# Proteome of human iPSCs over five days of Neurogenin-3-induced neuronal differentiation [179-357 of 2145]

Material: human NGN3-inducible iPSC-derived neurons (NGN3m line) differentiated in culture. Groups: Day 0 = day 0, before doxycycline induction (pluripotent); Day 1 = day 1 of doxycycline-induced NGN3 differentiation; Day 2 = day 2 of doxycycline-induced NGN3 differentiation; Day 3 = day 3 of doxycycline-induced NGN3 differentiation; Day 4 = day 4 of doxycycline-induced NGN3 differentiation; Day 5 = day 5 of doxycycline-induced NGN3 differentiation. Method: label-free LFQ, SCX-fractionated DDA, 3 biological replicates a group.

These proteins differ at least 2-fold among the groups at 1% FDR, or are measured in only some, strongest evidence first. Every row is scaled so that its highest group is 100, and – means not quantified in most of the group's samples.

| gene name | Day 0 | Day 1 | Day 2 | Day 3 | Day 4 | Day 5 |
| --- | --- | --- | --- | --- | --- | --- |
| ANP32B | 17 | 50 | 100 | 94 | 99 | 39 |
| SORL1 | 100 | 36 | 23 | 23 | 9 | – |
| RBPMS | 100 | 64 | 36 | 25 | 14 | – |
| GNAO1 | 13 | 16 | 18 | 18 | 30 | 100 |
| KIF2C | 100 | 88 | 80 | 50 | 22 | 16 |
| OSBPL3 | – | 12 | 41 | 100 | 93 | 61 |
| DHFR | 100 | 76 | 86 | 62 | 33 | 17 |
| TERF2IP | 11 | 25 | 53 | 89 | 100 | 55 |
| MYO18A | 12 | 32 | 43 | 62 | 79 | 100 |
| EPPK1 | 100 | 33 | 10 | 15 | 57 | 81 |
| PREP | 22 | 53 | 74 | 80 | 100 | 92 |
| HMGCS1 | 80 | 100 | 44 | 23 | 27 | 28 |
| VRTN | 100 | 11 | – | – | – | – |
| ALPL | 100 | 63 | 29 | 20 | 13 | 19 |
| ACADM | 20 | 24 | 31 | 51 | 69 | 100 |
| MACROH2A1 | 23 | 26 | 37 | 53 | 80 | 100 |
| CDC123 | 100 | 49 | 39 | 27 | 21 | 16 |
| DPYSL3 | 100 | 72 | 38 | 24 | 24 | 39 |
| GALNT7 | 67 | 100 | 36 | 48 | 14 | 6 |
| THY1 | 100 | 41 | 19 | – | 7 | – |
| FHL2 | 100 | 86 | 59 | 27 | 28 | 15 |
| ERCC6L | 85 | 100 | 85 | 61 | 32 | 13 |
| GNAS | 16 | 18 | 18 | 31 | 35 | 100 |
| POU5F1 | 100 | 98 | 32 | – | 14 | – |
| FANCI | 100 | 86 | 77 | 93 | 35 | 14 |
| BICD1 | 13 | 17 | 21 | 21 | 60 | 100 |
| BAZ2B | – | 17 | 13 | 30 | 54 | 100 |
| VSNL1 | 100 | 39 | 24 | 25 | 24 | 16 |
| MFGE8 | 100 | 36 | – | 7 | 11 | 15 |
| SCARB2 | 20 | 23 | 29 | 49 | 92 | 100 |
| ANXA3 | 98 | 100 | 59 | 38 | 24 | 18 |
| SEPTIN10 | 100 | 67 | 37 | 26 | 24 | 17 |
| REXO2 | 86 | 100 | 76 | 60 | 40 | 21 |
| GTF2I | 99 | 47 | 24 | 34 | 75 | 100 |
| ASIC1 | – | – | – | 10 | 59 | 100 |
| MPRIP | 16 | 68 | 100 | 88 | 68 | 79 |
| CDH3 | 100 | – | 6 | – | – | – |
| THBS3 | – | – | 10 | 46 | 95 | 100 |
| UHRF1 | 43 | 57 | 100 | 93 | 58 | 22 |
| ZNF483 | 100 | 24 | 7 | – | – | – |
| ABHD6 | – | – | 14 | 27 | 52 | 100 |
| ACTR1B | 14 | 22 | 28 | 36 | 34 | 100 |
| HECW2 | – | 13 | 57 | 55 | 84 | 100 |
| GDI1 | 20 | 26 | 35 | 50 | 67 | 100 |
| BCAR1 | 40 | 15 | 26 | 39 | 67 | 100 |
| SORBS1 | 19 | 58 | 100 | 80 | 66 | 63 |
| GBA1 | 18 | 37 | 45 | 86 | 100 | 88 |
| ALDH1L2 | – | 14 | 22 | 27 | 37 | 100 |
| SPATS2L | 100 | 52 | 34 | 21 | 23 | 13 |
| MPP2 | – | – | 11 | 8 | 37 | 100 |
| RALY | 25 | 32 | 33 | 45 | 62 | 100 |
| SEPHS1 | 100 | 89 | 69 | 54 | 47 | 22 |
| GSTT2B/GSTT2 | – | 14 | 67 | 100 | 82 | 82 |
| SLC1A4 | – | – | – | – | 10 | 100 |
| POLR3G | 100 | 36 | 28 | 20 | 17 | – |
| BAIAP2 | 24 | 66 | 88 | 96 | 100 | 63 |
| LIN28A | 100 | 74 | 47 | 30 | 27 | 19 |
| AFAP1 | – | – | 16 | 32 | 62 | 100 |
| ATP1B1 | 25 | 27 | 32 | 42 | 76 | 100 |
| CDK6 | 20 | 94 | 58 | 68 | 100 | 62 |
| SBF1 | – | 9 | 12 | 26 | 54 | 100 |
| MAP7D1 | 27 | 16 | 15 | 29 | 72 | 100 |
| ASAP1 | 10 | – | 28 | 39 | 72 | 100 |
| SYT1 | 21 | 12 | 13 | 23 | 50 | 100 |
| IDH2 | 29 | 25 | 29 | 46 | 72 | 100 |
| PHC2 | – | 18 | 36 | 94 | 100 | 63 |
| SPART | 100 | 48 | 35 | 23 | 13 | – |
| DHRS7 | 16 | 26 | 26 | 40 | 69 | 100 |
| SIPA1L2 | – | 10 | 22 | 31 | 40 | 100 |
| AP1M2 | 84 | 100 | 61 | 22 | 14 | – |
| ITPR2 | 14 | – | – | 7 | 44 | 100 |
| TXLNG | 100 | 77 | 50 | 33 | 26 | 12 |
| ASMTL | 21 | 34 | 100 | 74 | 43 | 39 |
| MSI1 | 23 | 51 | 83 | 77 | 100 | 89 |
| MCM6 | 85 | 100 | 86 | 54 | 42 | 21 |
| CLGN | – | – | – | 7 | 31 | 100 |
| RCC2 | 96 | 100 | 75 | 54 | 44 | 25 |
| APMAP | 25 | 27 | 39 | 66 | 81 | 100 |
| EHD4 | 95 | 100 | 71 | 42 | 26 | 18 |
| SPDL1 | 80 | 100 | 77 | 56 | 17 | – |
| HSPB1 | 20 | 43 | 92 | 92 | 92 | 100 |
| NAPA | 24 | 24 | 42 | 69 | 100 | 84 |
| DAPK1 | 12 | 12 | 8 | 20 | 45 | 100 |
| ST18 | – | – | – | 8 | 100 | 99 |
| CCNB1 | 100 | 58 | 55 | 30 | 17 | 11 |
| USP28 | 100 | 70 | 51 | 40 | 19 | 16 |
| PHF20L1 | – | – | 11 | 30 | 51 | 100 |
| UBE2C | 100 | 87 | 98 | 71 | 30 | 20 |
| SH3BGRL | 58 | 100 | 93 | 69 | 44 | 19 |
| GPM6B | – | – | 15 | 28 | 61 | 100 |
| GPRIN1 | – | 16 | 25 | 37 | 81 | 100 |
| GDAP1 | 15 | 23 | 20 | 33 | 71 | 100 |
| COMT | 15 | 11 | 14 | 24 | 55 | 100 |
| LASP1 | 100 | 65 | 42 | 32 | 21 | 19 |
| BTBD17 | – | – | 16 | 55 | 69 | 100 |
| DOCK6 | – | – | 19 | 44 | 63 | 100 |
| ADSS2 | 100 | 96 | 66 | 51 | 28 | 24 |
| TOP2A | 100 | 94 | 88 | 56 | 27 | 28 |
| KRT18 | 100 | 63 | 40 | 28 | 29 | 24 |
| SVIL | – | 33 | 72 | 95 | 100 | 86 |
| MYEF2 | 23 | 29 | 33 | 35 | 59 | 100 |
| ACTR1A | 23 | 30 | 42 | 54 | 66 | 100 |
| S100A11 | 26 | 20 | 35 | 98 | 100 | 62 |
| CHAF1A | 100 | 91 | 88 | 73 | 38 | 17 |
| PMS1 | 100 | 73 | 66 | 52 | 37 | 17 |
| GFPT2 | 100 | 41 | 8 | 15 | 12 | – |
| MCM4 | 86 | 100 | 81 | 65 | 43 | 27 |
| KLC1 | 27 | 32 | 41 | 45 | 71 | 100 |
| ASNS | 96 | 100 | 54 | 29 | 28 | 35 |
| LTA4H | 84 | 100 | 88 | 67 | 48 | 26 |
| ARID3A | 23 | 30 | 56 | 100 | 70 | 40 |
| CDC42EP4 | 15 | 47 | 38 | 30 | 61 | 100 |
| HNRNPUL2 | 28 | 37 | 45 | 58 | 82 | 100 |
| GKAP1 | – | 17 | 22 | 36 | 100 | 74 |
| MSH6 | 100 | 87 | 68 | 55 | 38 | 26 |
| SNAP23 | 93 | 100 | 70 | 41 | 32 | 18 |
| NQO2 | 99 | 100 | 83 | 63 | 49 | 21 |
| ANXA6 | 28 | 45 | 100 | 93 | 71 | 48 |
| PUS7 | 100 | 67 | 46 | 38 | 35 | 24 |
| KNL1 | 46 | 63 | 100 | 61 | 15 | – |
| NPR2 | – | – | 16 | 50 | 55 | 100 |
| MECP2 | 17 | 22 | 23 | 35 | 55 | 100 |
| EIF2AK2 | 100 | 78 | 60 | 45 | 28 | 26 |
| TJP2 | 97 | 100 | 64 | 39 | 28 | 23 |
| MCM2 | 97 | 100 | 87 | 71 | 41 | 27 |
| OGFOD1 | 100 | 81 | 74 | 60 | 43 | 21 |
| DUT | 91 | 95 | 100 | 75 | 42 | 25 |
| KIF11 | 96 | 100 | 96 | 55 | 23 | 28 |
| ACO2 | 27 | 29 | 36 | 48 | 66 | 100 |
| PLK1 | 91 | 100 | 78 | 49 | 25 | 18 |
| ROR1 | 100 | 12 | – | – | – | – |
| KRT8 | 100 | 89 | 59 | 34 | 33 | 27 |
| AP3B2 | – | – | – | 15 | 48 | 100 |
| TMEM132A | – | – | – | 13 | 45 | 100 |
| CD9 | 33 | 100 | 57 | 35 | 30 | 20 |
| DYNC1H1 | 29 | 36 | 42 | 60 | 70 | 100 |
| MAGI1 | 94 | 100 | 63 | 41 | 25 | 15 |
| UGP2 | 100 | 99 | 69 | 59 | 51 | 26 |
| FANCD2 | 100 | 86 | 73 | 70 | 28 | 12 |
| ZNF618 | 18 | 27 | 59 | 95 | 100 | 56 |
| LDB1 | 18 | 25 | 39 | 70 | 100 | 94 |
| SPARC | 24 | 32 | 57 | 100 | 96 | 67 |
| PNP | 100 | 68 | 60 | 43 | 32 | 24 |
| SLK | 23 | 25 | 38 | 56 | 94 | 100 |
| SUGP2 | 26 | 24 | 30 | 34 | 52 | 100 |
| HAGH | 19 | 18 | 29 | 64 | 100 | 79 |
| TCAF1 | – | – | 25 | 45 | 95 | 100 |
| MARCKS | 19 | 50 | 53 | 59 | 67 | 100 |
| DDAH2 | 24 | 24 | 29 | 43 | 80 | 100 |
| CDCA8 | 70 | 82 | 100 | 61 | 24 | 24 |
| LUZP1 | 93 | 100 | 100 | 74 | 45 | 19 |
| ZC3HAV1 | 100 | 80 | 50 | 31 | 32 | 24 |
| POLD1 | 100 | 82 | 68 | 65 | 44 | 23 |
| ACAA1 | 27 | 29 | 50 | 66 | 83 | 100 |
| HINT2 | 22 | 36 | 52 | 65 | 93 | 100 |
| PPP1R14A | – | 15 | 94 | 100 | 57 | 36 |
| SRSF3 | 25 | 50 | 53 | 69 | 65 | 100 |
| CEP170 | 23 | 41 | 42 | 45 | 81 | 100 |
| DYSF | 100 | 62 | 19 | 12 | 26 | 43 |
| JMJD1C | 100 | 66 | 32 | – | 13 | – |
| NDC80 | 80 | 86 | 100 | 72 | 40 | 12 |
| FSCN1 | 25 | 41 | 63 | 78 | 86 | 100 |
| PYCARD | 100 | 65 | 41 | 20 | – | – |
| NACA | 100 | 90 | 89 | 49 | 53 | 22 |
| FAHD1 | 28 | 23 | 27 | 39 | 52 | 100 |
| TKT | 99 | 100 | 78 | 65 | 52 | 30 |
| FARP1 | 16 | 21 | 18 | 26 | 59 | 100 |
| GNB1 | 29 | 30 | 33 | 41 | 68 | 100 |
| MACF1 | 32 | 42 | 57 | 64 | 78 | 100 |
| CTNNA1 | 51 | 45 | 31 | 33 | 60 | 100 |
| HEXIM1 | 63 | 88 | 100 | 86 | 64 | 22 |
| KLC2 | 20 | 46 | 67 | 71 | 100 | 98 |
| FHL1 | 23 | 38 | 100 | 81 | 55 | 39 |
| PLEKHA5 | 66 | 50 | 35 | 27 | 59 | 100 |
| SET/SETSIP | 38 | 100 | 89 | 81 | 60 | 19 |
| PLCB3 | 100 | 76 | 52 | 30 | 29 | 27 |
| CARMIL1 | 95 | 100 | 72 | 47 | 29 | 20 |
| PDLIM7 | 94 | 100 | 55 | 40 | 33 | 19 |
| KIF20B | 100 | 83 | 90 | 58 | 12 | 17 |